**Whole-cell proteome of the mouse MutuDC dendritic cell line after CpG or bafilomycin A1 treatment**

MutuDC is an immortalized mouse dendritic cell line that resembles splenic type 1 conventional dendritic cells, which excel at cross-presenting engulfed antigens on MHC class I. The cells were left untreated, stimulated with CpG DNA, which activates the endosomal Toll-like receptor TLR9, or treated with bafilomycin A1, which inhibits the vacuolar ATPase and so blocks acidification of endosomes and lysosomes. The study used these conditions to follow proteolytic maturation of the pore-forming protein perforin-2 in endocytic compartments.

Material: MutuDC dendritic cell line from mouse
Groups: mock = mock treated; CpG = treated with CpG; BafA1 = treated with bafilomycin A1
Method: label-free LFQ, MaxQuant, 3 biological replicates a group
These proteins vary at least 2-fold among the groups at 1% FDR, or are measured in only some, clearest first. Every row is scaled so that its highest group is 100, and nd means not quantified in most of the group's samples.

Gene,Description,mock,CpG,BafA1
Il6st,Interleukin-6 receptor subunit beta,2,<1,100
Il1b,Interleukin-1 beta,nd,100,<1
Cd80,T-lymphocyte activation antigen CD80,1,100,47
C3,Complement C3,nd,100,<1
Fgfr1,Fibroblast growth factor receptor 1,6,<1,100
Cd14,Monocyte differentiation antigen CD14,<1,100,3
Oas1a,2'-5'-oligoadenylate synthase 1A,1,100,11
Helz2,3'-5' exoribonuclease HELZ2,3,100,14
Ccl3,C-C motif chemokine 3,nd,100,1
Cebpb,CCAAT/enhancer-binding protein beta,nd,100,2
Tet2,Methylcytosine dioxygenase TET2,2,100,3
Lrp5,Low-density lipoprotein receptor-related protein 5,65,2,100
Tnfsf9,Tumor necrosis factor ligand superfamily member 9,2,100,58
Qpct,Glutaminyl-peptide cyclotransferase,25,2,100
Irf8,Interferon regulatory factor 8,100,5,54
Ifngr1,Interferon gamma receptor 1,8,3,100
Gvin1,Interferon-induced very large GTPase 1,nd,100,<1
Itm2b,Integral membrane protein 2B,5,5,100
Acod1,Cis-aconitate decarboxylase,nd,100,1
Mmp9,Matrix metalloproteinase-9,16,5,100
Fbxo11,F-box only protein 11,4,100,17
Adam19,Disintegrin and metalloproteinase domain-containing protein 19,29,2,100
Itm2c,Integral membrane protein 2C,8,15,100
Serpinb1a,Leukocyte elastase inhibitor A,3,100,3
Samsn1,SAM domain-containing protein SAMSN-1,5,100,14
Isg15,Ubiquitin-like protein ISG15,7,100,12
Ifih1,Interferon-induced helicase C domain-containing protein 1,5,100,13
Slfn5,Schlafen family member 5,4,100,15
Isg20,Interferon-stimulated gene 20 kDa protein,2,100,7
Il1r2,Interleukin-1 receptor type 2,62,2,100
Rftn1,Raftlin,nd,100,3
Itgb7,Integrin beta-7,100,3,44
Cdh17,Cadherin-17,32,4,100
Mfge8,Lactadherin,22,8,100
Tgoln1/Tgoln2,Trans-Golgi network integral membrane protein 1,4,5,100
C1qc,Complement C1q subcomponent subunit C,4,100,14
Stx11,Syntaxin-11,5,100,16
Cst3,Cystatin-C,18,9,100
Rnf130,E3 ubiquitin-protein ligase RNF130,2,nd,100
Gbp2,Guanylate-binding protein 2,3,100,8
Tlr12,Toll-like receptor 12,86,5,100
Serinc3,Serine incorporator 3,13,10,100
Slamf8,SLAM family member 8,nd,3,100
Ldlr,Low-density lipoprotein receptor,8,12,100
Tnfaip2,Tumor necrosis factor alpha-induced protein 2,13,100,22
Fscn1,Fascin,2,100,2
Plekhb2,Pleckstrin homology domain-containing family B member 2,15,10,100
Dhx58,ATP-dependent RNA helicase DHX58,8,100,14
Zbp1,Z-DNA-binding protein 1,nd,100,7
Ifit2,Interferon-induced protein with tetratricopeptide repeats 2,nd,100,5
Parp14,Protein mono-ADP-ribosyltransferase PARP14,10,100,32
Xaf1,XIAP-associated factor 1,4,100,12
Kdm5c,Lysine-specific demethylase 5C,10,100,12
Cyth4,Cytohesin-4,13,100,5
Junb,Transcription factor JunB,14,100,33
Laptm5,Lysosomal-associated transmembrane protein 5,4,nd,100
App,Amyloid-beta precursor protein,6,11,100
Plgrkt,Plasminogen receptor (KT),14,100,15
Zfp36l1,mRNA decay activator protein ZFP36L1,5,37,100
Usp18,Ubl carboxyl-terminal hydrolase 18,6,100,28
Rab20,Ras-related protein Rab-20,5,100,13
Ass1,Argininosuccinate synthase,nd,100,6
Cd83,CD83 antigen,nd,14,100
Nrp1,Neuropilin-1,51,6,100
Cd40,Tumor necrosis factor receptor superfamily member 5,10,100,49
Tgfbi,Transforming growth factor-beta-induced protein ig-h3,9,nd,100
Ifitm3,Interferon-induced transmembrane protein 3,16,98,100
Zfp36,mRNA decay activator protein ZFP36,nd,100,5
Nrros,Transforming growth factor beta activator LRRC33,nd,8,100
Sema4d,Semaphorin-4D,33,9,100
Mcm10,Protein MCM10 homolog,100,7,76
Mab21L3,Protein mab-21-like 3,nd,100,9
Rnf213,E3 ubiquitin-protein ligase RNF213,19,100,32
Fyb1,FYN-binding protein 1,8,100,22
Fam234b,Protein FAM234B,22,8,100
Irf2bpl,Probable E3 ubiquitin-protein ligase IRF2BPL,12,100,8
Igsf8,Immunoglobulin superfamily member 8,10,nd,100
Cyria,CYFIP-related Rac1 interactor A,18,100,23
Rel,Proto-oncogene c-Rel,16,100,27
Ddt,D-dopachrome decarboxylase,16,100,18
Herpud1,Homocysteine-responsive endoplasmic reticulum-resident ubiquitin-like domain member 1 protein,14,100,36
Flna,Filamin-A,100,38,7
Traf1,TNF receptor-associated factor 1,nd,100,13
Irgm1,Immunity-related GTPase family M protein 1,17,100,45
Ehd1,EH domain-containing protein 1,23,100,23
Cadm1,Cell adhesion molecule 1,51,22,100
Fgl2,Fibroleukin,16,25,100
Naga,Alpha-N-acetylgalactosaminidase,100,43,21
Gstt3,Glutathione S-transferase theta-3,17,100,16
Cd81,CD81 antigen,18,16,100
Ca2,Carbonic anhydrase 2,19,100,39
Cdkn1b,Cyclin-dependent kinase inhibitor 1B,nd,100,15
Egr3,Early growth response protein 3,11,30,100
Swap70,Switch-associated protein 70,24,100,30
Snx20,Sorting nexin-20,17,100,10
Hspa1a/Hspa1b,Heat shock 70 kDa protein 1A,21,100,23
Fndc3a,Fibronectin type-III domain-containing protein 3A,14,100,28
Ppfibp2,Liprin-beta-2,27,100,25
Themis2,Protein THEMIS2,21,100,30
Psmb5,Proteasome subunit beta type-5,9,100,14
Relb,Transcription factor RelB,13,100,89
Bcl3,B-cell lymphoma 3 protein homolog,nd,100,9
Il10rb,Interleukin-10 receptor subunit beta,10,30,100
Icoslg,ICOS ligand,16,46,100
Slc38a2,Sodium-coupled neutral amino acid symporter 2,20,26,100
Pyhin1,Pyrin and HIN domain-containing protein 1,26,100,39
Fcgr4,Low affinity immunoglobulin gamma Fc region receptor III-A,15,100,20
Bcl2l1,Bcl-2-like protein 1,9,100,nd
H2-K1,"H-2 class I histocompatibility antigen, K-B alpha chain",26,36,100
Slc11a2,Natural resistance-associated macrophage protein 2,15,100,30
Suox,"Sulfite oxidase, mitochondrial",17,100,16
Marchf1,E3 ubiquitin-protein ligase MARCHF1,17,nd,100
Clspn,Claspin,100,10,69
Nectin2,Nectin-2,18,100,85
Maff,Transcription factor MafF,12,45,100
Tmem79,Transmembrane protein 79,65,19,100
Adgre5,Adhesion G protein-coupled receptor E5,57,24,100
Ptprs,Receptor-type tyrosine-protein phosphatase S,16,nd,100
Stat5a,Signal transducer and activator of transcription 5A,27,100,31
Oasl1,2'-5'-oligoadenylate synthase-like protein 1,24,100,39
Lyz2,Lysozyme C-2,54,16,100
Bst2,Bone marrow stromal antigen 2,21,68,100
Col4a2,Collagen alpha-2(IV) chain,27,22,100
Fcer1g,High affinity immunoglobulin epsilon receptor subunit gamma,15,100,28
H2-Aa,"H-2 class II histocompatibility antigen, A-B alpha chain",46,30,100
Dck,Deoxycytidine kinase,23,100,40
Ifi204,Interferon-activable protein 204,27,100,42
Itga5,Integrin alpha-5,28,100,49
H2-Ab1,"H-2 class II histocompatibility antigen, A beta chain",49,31,100
Itfg1,T-cell immunomodulatory protein,16,22,100
Notch2,Neurogenic locus notch homolog protein 2,24,28,100
Irak4,Interleukin-1 receptor-associated kinase 4,95,16,100
Impact,Protein IMPACT,11,100,19
H2-Q8,"H-2 class I histocompatibility antigen, Q8 alpha chain",15,19,100
Slc12a7,Solute carrier family 12 member 7,39,21,100
Jag2,Protein jagged-2,9,nd,100
Sqstm1,Sequestosome-1,29,100,60
Plin2,Perilipin-2,100,36,20
Nfkb2,Nuclear factor NF-kappa-B p100 subunit,29,100,56
Odc1,Ornithine decarboxylase,9,100,22
P10404,MLV-related proviral Env polyprotein,54,25,100
Itgax,Integrin alpha-X,87,32,100
Lrp10,Low-density lipoprotein receptor-related protein 10,nd,14,100
Nt5c3a,Cytosolic 5'-nucleotidase 3A,28,100,33
Spint1,Kunitz-type protease inhibitor 1,33,32,100
Sema6d,Semaphorin-6D,14,nd,100
Flot1,Flotillin-1,30,100,38
Igf2r,Cation-independent mannose-6-phosphate receptor,75,30,100
Sipa1l1,Signal-induced proliferation-associated 1-like protein 1,33,100,38
Crlf2,Cytokine receptor-like factor 2,14,31,100
Akap13,A-kinase anchor protein 13,30,100,39
Icam1,Intercellular adhesion molecule 1,31,97,100
Sh3bp4,SH3 domain-binding protein 4,27,100,26
Lgals9,Galectin-9,nd,100,29
Sdc3,Syndecan-3,24,nd,100
Ece1,Endothelin-converting enzyme 1,27,33,100
Fnbp1l,Formin-binding protein 1-like,16,100,46
C1qa,Complement C1q subcomponent subunit A,nd,100,12
Pole,DNA polymerase epsilon catalytic subunit A,100,28,44
H2-T23,"H-2 class I histocompatibility antigen, D-37 alpha chain",22,52,100
Dcaf12,DDB1- and CUL4-associated factor 12,100,17,52
Cxcl16,C-X-C motif chemokine 16,22,25,100
Nrp2,Neuropilin-2,nd,100,27
Fancd2,Fanconi anemia group D2 protein homolog,100,14,52
Mon1b,Vacuolar fusion protein MON1 homolog B,13,100,13
Tgtp1/Tgtp2,T-cell-specific guanine nucleotide triphosphate-binding protein 1,nd,100,12
H2-Eb1,"H-2 class II histocompatibility antigen, E-B beta chain",100,29,83
Kif23,Kinesin-like protein KIF23,100,29,69
Trim30a,Tripartite motif-containing protein 30A,20,100,92
Pclaf,PCNA-associated factor,100,19,76
Cd74,H-2 class II histocompatibility antigen gamma chain,29,32,100
Etv3,ETS translocation variant 3,27,100,39
Stap1,Signal-transducing adaptor protein 1,28,100,31
Parp9,Protein mono-ADP-ribosyltransferase PARP9,35,100,48
Sema4a,Semaphorin-4A,19,20,100
Tle3,Transducin-like enhancer protein 3,33,100,30
Oas3,2'-5'-oligoadenylate synthase 3,35,100,45
Jak2,Tyrosine-protein kinase JAK2,23,100,50
Ptpra,Receptor-type tyrosine-protein phosphatase alpha,30,26,100
Hk2,Hexokinase-2,38,100,49
Cxcl2,C-X-C motif chemokine 2,nd,23,100
Ireb2,Iron-responsive element-binding protein 2,22,100,92
Ccnb1,G2/mitotic-specific cyclin-B1,100,21,61
Dusp10,Dual specificity protein phosphatase 10,100,30,88
Znf385a,Zinc finger protein 385A,100,33,72
Ube2c,Ubiquitin-conjugating enzyme E2 C,100,34,56
Skap2,Src kinase-associated phosphoprotein 2,25,100,28
Bclaf3,BCLAF1 and THRAP3 family member 3,26,100,23
Serinc1,Serine incorporator 1,17,27,100
Oasl2,2'-5'-oligoadenylate synthase-like protein 2,nd,100,19
Scpep1,Retinoid-inducible serine carboxypeptidase,100,89,27
Stard5,StAR-related lipid transfer protein 5,28,100,29
Hsh2d,Hematopoietic SH2 domain-containing protein,nd,100,22
Tnip1,TNFAIP3-interacting protein 1,39,100,90
Ciao3,Cytosolic iron-sulfur assembly component 3,87,100,21
Slc2a1,"Solute carrier family 2, facilitated glucose transporter member 1",18,31,100
Cenpe,Centromere-associated protein E,100,21,63
Fth1,Ferritin heavy chain,36,100,28
Mov10,Putative helicase MOV-10,31,100,35
Myo1g,Unconventional myosin-Ig,38,100,61
Rrm2,Ribonucleoside-diphosphate reductase subunit M2,100,35,93
Marcksl1,MARCKS-related protein,40,84,100
H2-D1,"H-2 class I histocompatibility antigen, D-B alpha chain",34,53,100
Trim25,E3 ubiquitin/ISG15 ligase TRIM25,39,100,48
P3h2,Prolyl 3-hydroxylase 2,81,17,100
Asrgl1,Isoaspartyl peptidase/L-asparaginase,24,100,25
Jaml,Junctional adhesion molecule-like,36,23,100
Nedd9,Enhancer of filamentation 1,100,26,45
Nav1,Neuron navigator 1,100,38,97
Itga6,Integrin alpha-6,72,36,100
Racgap1,Rac GTPase-activating protein 1,100,33,61
Fuca1,Tissue alpha-L-fucosidase,100,20,36
Cbfa2t3,Protein CBFA2T3,100,22,63
Ptpn1,Tyrosine-protein phosphatase non-receptor type 1,40,100,42
Rac2,Ras-related C3 botulinum toxin substrate 2,41,100,39
Hmox1,Heme oxygenase 1,31,100,49
Tbc1d31,TBC1 domain family member 31,100,26,64
Filip1l,Filamin A-interacting protein 1-like,52,100,39
Ly6e,Lymphocyte antigen 6E,33,17,100
Sdf4,45 kDa calcium-binding protein,97,100,38
Col4a1,Collagen alpha-1(IV) chain,27,28,100
Anpep,Aminopeptidase N,65,38,100
Adipor1,Adiponectin receptor protein 1,nd,20,100
Ggta1,"N-acetyllactosaminide alpha-1,3-galactosyltransferase",nd,100,22
Tmem106a,Transmembrane protein 106A,30,100,70
Zdhhc20,Palmitoyltransferase ZDHHC20,19,30,100
Tyk2,Non-receptor tyrosine-protein kinase TYK2,26,27,100
Antxr2,Anthrax toxin receptor 2,58,40,100
Phlpp1,PH domain leucine-rich repeat-containing protein phosphatase 1,19,100,29
Crot,Peroxisomal carnitine O-octanoyltransferase,42,100,36
Samtor,S-adenosylmethionine sensor upstream of mTORC1,22,100,24
Trex1,Three-prime repair exonuclease 1,38,100,48
Ifi30,Gamma-interferon-inducible lysosomal thiol reductase,100,94,34
Basp1,Brain acid soluble protein 1,37,100,80
Net1,Neuroepithelial cell-transforming gene 1 protein,100,21,71
Hck,Tyrosine-protein kinase HCK,39,100,39
Prc1,Protein regulator of cytokinesis 1,100,28,74
Slc29a1,Equilibrative nucleoside transporter 1,54,28,100
Cuedc2,CUE domain-containing protein 2,100,27,68
Ncf1,Neutrophil cytosol factor 1,40,100,50
Cfp,Properdin,98,37,100
Sema4c,Semaphorin-4C,100,24,87
Lsr,Lipolysis-stimulated lipoprotein receptor,58,35,100
Nusap1,Nucleolar and spindle-associated protein 1,100,20,89
Furin,Furin,nd,100,31
Cd200r1,Cell surface glycoprotein CD200 receptor 1,28,22,100
Pik3ap1,Phosphoinositide 3-kinase adapter protein 1,41,100,47
Mpzl3,Myelin protein zero-like protein 3,21,nd,100
Cdca3,Cell division cycle-associated protein 3,90,25,100
Clec12a,C-type lectin domain family 12 member A,57,29,100
Adcy7,Adenylate cyclase type 7,68,26,100
Rab11fip1,Rab11 family-interacting protein 1,47,100,27
Knstrn,Small kinetochore-associated protein,100,25,53
Hpgd,15-hydroxyprostaglandin dehydrogenase [NAD(+)],100,nd,32
Klk1b16,Kallikrein 1-related peptidase b16,21,70,100
Ppt1,Palmitoyl-protein thioesterase 1,100,45,34
Dtx3l,E3 ubiquitin-protein ligase DTX3L,40,100,50
Gbp1,Guanylate-binding protein 1,32,100,22
Nfat5,Nuclear factor of activated T-cells 5,33,100,56
Itpr3,"Inositol 1,4,5-trisphosphate-gated calcium channel ITPR3",86,42,100
Rassf4,Ras association domain-containing protein 4,27,100,38
Man2b1,Lysosomal alpha-mannosidase,100,41,91
Naaa,N-acylethanolamine-hydrolyzing acid amidase,100,37,58
Cox17,Cytochrome c oxidase copper chaperone,33,100,47
Plekhg3,Pleckstrin homology domain-containing family G member 3,100,37,96
Slc16a3,Monocarboxylate transporter 4,33,43,100
Ifi211,Interferon-activable protein 211,44,100,51
Fchsd2,F-BAR and double SH3 domains protein 2,39,100,39
Aurka,Aurora kinase A,100,30,55
Fanci,Fanconi anemia group I protein homolog,100,24,85
Riox2,Ribosomal oxygenase 2,39,100,38
Sbno2,Protein strawberry notch homolog 2,25,100,39
Stat1,Signal transducer and activator of transcription 1,37,100,68
Smpdl3a,Cyclic GMP-AMP phosphodiesterase SMPDL3A,100,28,36
Timd4,T-cell immunoglobulin and mucin domain-containing protein 4,33,100,91
Plk1,Serine/threonine-protein kinase PLK1,100,38,50
Stk39,STE20/SPS1-related proline-alanine-rich protein kinase,31,100,45
St8sia4,"CMP-N-acetylneuraminate-poly-alpha-2,8-sialyltransferase",49,35,100
Nfkbia,NF-kappa-B inhibitor alpha,62,100,38
Slc15a3,Solute carrier family 15 member 3,nd,100,25
Sdcbp,Syntenin-1,42,60,100
Nek6,Serine/threonine-protein kinase Nek6,100,28,44
Bcl2l14,Apoptosis facilitator Bcl-2-like protein 14,35,100,57
Cdk18,Cyclin-dependent kinase 18,28,100,89
Ifi203,Interferon-activable protein 203,33,100,63
Nadk,NAD kinase,29,100,48
Alpl,"Alkaline phosphatase, tissue-nonspecific isozyme",77,32,100
Psap,Prosaposin,84,43,100
Etv6,Transcription factor ETV6,27,100,62
Arhgap26,Rho GTPase-activating protein 26,29,100,57
Cd84,SLAM family member 5,79,31,100
Ifi205a,Interferon-activable protein 205-A,45,100,55
Ska1,SKA complex subunit 1,100,32,93
Klrb1b,Killer cell lectin-like receptor subfamily B member 1B allele B,31,53,100
Cd82,CD82 antigen,38,50,100
Cfh,Complement factor H,37,nd,100
Naalad2,N-acetylated-alpha-linked acidic dipeptidase 2,75,38,100
Bcl2a1,Bcl-2-related protein A1,nd,100,33
Pik3r5,Phosphoinositide 3-kinase regulatory subunit 5,39,100,37
Glg1,Golgi apparatus protein 1,89,42,100
Tfrc,Transferrin receptor protein 1,65,45,100
Dcaf1,DDB1- and CUL4-associated factor 1,30,100,40
Stx2,Syntaxin-2,57,35,100
Cpd,Carboxypeptidase D,29,29,100
Slc39a6,Zinc transporter ZIP6,63,26,100
Hmgcr,3-hydroxy-3-methylglutaryl-coenzyme A reductase,33,100,63
Lrrc1,Leucine-rich repeat-containing protein 1,98,40,100
Znfx1,NFX1-type zinc finger-containing protein 1,47,100,60
Map3k1,Mitogen-activated protein kinase kinase kinase 1,52,100,32
Smap2,Stromal membrane-associated protein 2,44,100,54
Dna2,DNA replication ATP-dependent helicase/nuclease DNA2,100,42,49
Arsb,Arylsulfatase B,100,46,61
Adam10,Disintegrin and metalloproteinase domain-containing protein 10,51,41,100
Lbh,Protein LBH,100,34,51
Wdr76,WD repeat-containing protein 76,100,31,74
Nectin1,Nectin-1,88,30,100
Chd7,Chromodomain-helicase-DNA-binding protein 7,32,100,48
Optn,Optineurin,43,100,70
Slc39a10,Zinc transporter ZIP10,72,32,100
Uhrf1,E3 ubiquitin-protein ligase UHRF1,98,49,100
Fam111a,Serine protease FAM111A,100,39,79
Grk3,G protein-coupled receptor kinase 3,32,100,54
Hsd17b11,Estradiol 17-beta-dehydrogenase 11,35,100,52
Fos,Protein c-Fos,nd,100,34
Tet3,Methylcytosine dioxygenase TET3,34,nd,100
Asf1b,Histone chaperone ASF1B,100,35,67
Tax1bp1,Tax1-binding protein 1 homolog,61,44,100
Fau,Ubiquitin-like FUBI-ribosomal protein eS30 fusion protein,100,51,37
Itga4,Integrin alpha-4,55,32,100
Pkib,cAMP-dependent protein kinase inhibitor beta,36,100,53
Atp6ap2,Renin receptor,40,41,100
Pdcd4,Programmed cell death protein 4,100,nd,41
Farp1,"FERM, ARHGEF and pleckstrin domain-containing protein 1",49,36,100
Sh2b3,SH2B adapter protein 3,81,34,100
Zfp36l2,mRNA decay activator protein ZFP36L2,100,36,58
Rgs14,Regulator of G-protein signaling 14,100,46,77
Fgd3,"FYVE, RhoGEF and PH domain-containing protein 3",100,39,83
Cdca5,Sororin,100,38,74
Irf9,Interferon regulatory factor 9,43,100,59
Msrb3,"Methionine-R-sulfoxide reductase B3, mitochondrial",100,43,76
Mfsd14b,Hippocampus abundant transcript-like protein 1,nd,34,100
Syce2,Synaptonemal complex central element protein 2,70,32,100
Ube2f,NEDD8-conjugating enzyme UBE2F,45,100,71
Hmces,Abasic site processing protein HMCES,100,38,59
Slc6a6,Sodium- and chloride-dependent taurine transporter,31,48,100
Pou2f2,"POU domain, class 2, transcription factor 2",41,100,40
Mtmr4,"Phosphatidylinositol-3,5-bisphosphate 3-phosphatase MTMR4",100,41,81
Plxna1,Plexin-A1,49,50,100
Lpin1,Phosphatidate phosphatase LPIN1,33,nd,100
Sowahc,Ankyrin repeat domain-containing protein SOWAHC,36,100,68
Arf4,ADP-ribosylation factor 4,46,100,51
Gm2a,Ganglioside GM2 activator,100,45,65
Alcam,CD166 antigen,49,39,100
Ctsb,Cathepsin B,32,69,100
Atp6v0a1,V-type proton ATPase 116 kDa subunit a 1,47,100,72
Cmip,C-Maf-inducing protein,51,44,100
Fads1,Acyl-CoA (8-3)-desaturase,100,47,50
Sp100,Nuclear autoantigen Sp-100,45,100,63
Clcn6,H(+)/Cl(-) exchange transporter 6,36,34,100
Cdt1,DNA replication factor Cdt1,41,100,82
Ptk2b,Protein-tyrosine kinase 2-beta,41,100,45
Gk,Glycerol kinase,44,100,47
Txndc16,Thioredoxin domain-containing protein 16,100,66,46
Denr,Density-regulated protein,46,100,43
Bsg,Basigin,49,65,100
Wdr62,WD repeat-containing protein 62,100,41,86
Fbxw11,F-box/WD repeat-containing protein 11,41,100,51
Grn,Progranulin,67,41,100
Rusc1,AP-4 complex accessory subunit RUSC1,100,40,54
Susd6,Sushi domain-containing protein 6,nd,36,100
Tiam1,Rho guanine nucleotide exchange factor TIAM1,100,46,78
Daxx,Death domain-associated protein 6,42,100,49
F11r,Junctional adhesion molecule A,40,98,100
Atp6ap1,V-type proton ATPase subunit S1,41,45,100
Enpp1,Ectonucleotide pyrophosphatase/phosphodiesterase family member 1,37,nd,100
Orc6,Origin recognition complex subunit 6,100,39,56
Inpp5b,"Type II inositol 1,4,5-trisphosphate 5-phosphatase",48,100,53
Mink1,Misshapen-like kinase 1,41,95,100
Tpp1,Tripeptidyl-peptidase 1,47,45,100
Mfsd6,Major facilitator superfamily domain-containing protein 6,63,44,100
Hmmr,Hyaluronan mediated motility receptor,100,40,64
Samd9l,Sterile alpha motif domain-containing protein 9-like,51,100,48
Fam177a1,Protein FAM177A1,43,100,47
Hic1,Hypermethylated in cancer 1 protein,100,48,100
Cdk6,Cyclin-dependent kinase 6,39,100,73
Kdm4a,Lysine-specific demethylase 4A,43,100,44
Znf800,Zinc finger protein 800,48,100,74
Ttf2,Transcription termination factor 2,100,49,84
Cnnm3,Metal transporter CNNM3,73,45,100
Slc2a6,"Solute carrier family 2, facilitated glucose transporter member 6",50,100,74
Jade2,E3 ubiquitin-protein ligase Jade-2,49,100,49
Vps8,Vacuolar protein sorting-associated protein 8 homolog,100,41,86
Suv39h1,Histone-lysine N-methyltransferase SUV39H1,100,45,85
Ttc7a,Tetratricopeptide repeat protein 7A,73,45,100
Nde1,Nuclear distribution protein nudE homolog 1,100,49,67
Brca2,Breast cancer type 2 susceptibility protein homolog,100,44,65
Fads2,Acyl-CoA 6-desaturase,100,66,50
Tceanc2,Transcription elongation factor A N-terminal and central domain-containing protein 2,100,41,62
Phactr4,Phosphatase and actin regulator 4,89,50,100
Eif2ak3,Eukaryotic translation initiation factor 2-alpha kinase 3,100,42,96
Sos1,Son of sevenless homolog 1,45,100,53
Itgam,Integrin alpha-M,43,100,53
Etnk1,Ethanolamine kinase 1,42,100,55
Golga7,Golgin subfamily A member 7,59,48,100
Ska3,SKA complex subunit 3,100,47,76
Daglb,Diacylglycerol lipase-beta,83,46,100
Rbm43,RNA-binding protein 43,100,44,70
Brca1,Breast cancer type 1 susceptibility protein homolog,100,48,88
Ptprj,Receptor-type tyrosine-protein phosphatase eta,47,100,100
Uxs1,UDP-glucuronic acid decarboxylase 1,53,44,100
Plekha7,Pleckstrin homology domain-containing family A member 7,100,45,96
Fem1c,Protein fem-1 homolog C,44,100,43
Cpq,Carboxypeptidase Q,100,46,79
Kif22,Kinesin-like protein KIF22,100,44,77
Ankmy2,Ankyrin repeat and MYND domain-containing protein 2,100,50,66
Kif2c,Kinesin-like protein KIF2C,100,48,85
Q3UE31,Uncharacterized protein KIAA0930 homolog,100,46,72
Trip4,Activating signal cointegrator 1,48,100,55
Arhgap15,Rho GTPase-activating protein 15,100,48,71
Rab7b,Ras-related protein Rab-7b,95,49,100

The proteins highest after CpG include inflammatory mediators and activation markers (Il1b, Ccl3, Cd80, Cd14, Acod1) and interferon-stimulated proteins (Isg15, Oas1a, Ifih1, Isg20, Slfn5), as expected when TLR9 signalling is triggered. After bafilomycin A1, surface receptors and other membrane proteins that are normally turned over in lysosomes peak, such as Il6st, Fgfr1, Lrp5, Ifngr1, Il1r2, Itm2b and MHC class I chains. This fits blocked lysosomal degradation rather than new synthesis.